## Mouse spinal cord proteome after spinal cord injury: sham and 1, 7 and 28 days post-injury

Mice received a spinal cord injury or a sham operation, and the spinal cord was collected 1, 7 or 28 days later and analysed by label-free proteomics. After the initial trauma, spinal cord injury causes bleeding, breakdown of the blood–spinal cord barrier, inflammation and later tissue remodelling. The study focused on lactate dehydrogenase A, the glycolytic enzyme that converts pyruvate to lactate, as a possible regulator of blood-vessel repair.

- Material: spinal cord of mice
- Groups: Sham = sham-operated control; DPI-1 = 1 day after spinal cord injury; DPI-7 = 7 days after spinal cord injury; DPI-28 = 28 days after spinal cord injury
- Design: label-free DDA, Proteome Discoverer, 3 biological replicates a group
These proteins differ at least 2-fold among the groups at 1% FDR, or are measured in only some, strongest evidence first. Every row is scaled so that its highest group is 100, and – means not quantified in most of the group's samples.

- Dync1li2 – Cytoplasmic dynein 1 light intermediate chain 2 — Sham = 2, DPI-1 = 3, DPI-7 = 85, DPI-28 = 100
- Ftl1 – Ferritin light chain 1 — Sham = 8, DPI-1 = 3, DPI-7 = 100, DPI-28 = 34
- Gc – Vitamin D-binding protein — Sham = 3, DPI-1 = 100, DPI-7 = 40, DPI-28 = –
- Enpp6 – Glycerophosphocholine cholinephosphodiesterase ENPP6 — Sham = 100, DPI-1 = 39, DPI-7 = 20, DPI-28 = 6
- Ezr – Ezrin — Sham = 6, DPI-1 = 16, DPI-7 = 100, DPI-28 = 89
- Fmnl2 – Formin-like protein 2 — Sham = 34, DPI-1 = 100, DPI-7 = 69, DPI-28 = 8
- Ctsd – Cathepsin D — Sham = 30, DPI-1 = 10, DPI-7 = 100, DPI-28 = 42
- Cox7a2l – Cytochrome c oxidase subunit 7A2-like, mitochondrial — Sham = 100, DPI-1 = 8, DPI-7 = –, DPI-28 = 16
- Pdia4 – Protein disulfide-isomerase A4 — Sham = 13, DPI-1 = 36, DPI-7 = 100, DPI-28 = 67
- Fth1 – Ferritin heavy chain — Sham = 12, DPI-1 = 12, DPI-7 = 81, DPI-28 = 100
- Serpina1d – Alpha-1-antitrypsin 1-4 — Sham = 15, DPI-1 = 100, DPI-7 = 62, DPI-28 = 34
- Apoe – Apolipoprotein E — Sham = 18, DPI-1 = 28, DPI-7 = 100, DPI-28 = 59
- Vim – Vimentin — Sham = 25, DPI-1 = 25, DPI-7 = 100, DPI-28 = 94
- Alb – Albumin — Sham = 20, DPI-1 = 100, DPI-7 = 51, DPI-28 = 34
- Hspb1 – Heat shock protein beta-1 — Sham = 21, DPI-1 = 32, DPI-7 = 100, DPI-28 = 91
- Gpd1 – Glycerol-3-phosphate dehydrogenase [NAD(+)], cytoplasmic — Sham = 25, DPI-1 = 45, DPI-7 = 100, DPI-28 = 77
- Atp6v0a1 – V-type proton ATPase 116 kDa subunit a 1 — Sham = 100, DPI-1 = 79, DPI-7 = 71, DPI-28 = 25
- Vamp1 – Vesicle-associated membrane protein 1 — Sham = 90, DPI-1 = 100, DPI-7 = 51, DPI-28 = 27
- Tuba4a – Tubulin alpha-4A chain — Sham = 90, DPI-1 = 100, DPI-7 = 29, DPI-28 = 30

Albumin, vitamin D-binding protein and alpha-1-antitrypsin are highest one day after injury, as expected from bleeding and a leaky barrier, so these plasma proteins reflect blood in the lesion. Ferritin light and heavy chains, apolipoprotein E, vimentin and Hspb1 rise by day 7 and stay elevated at day 28, in line with iron-handling phagocytes and reactive glia. The oligodendrocyte enzyme ENPP6 is highest in sham tissue and falls steadily after injury, consistent with loss of myelinating cells.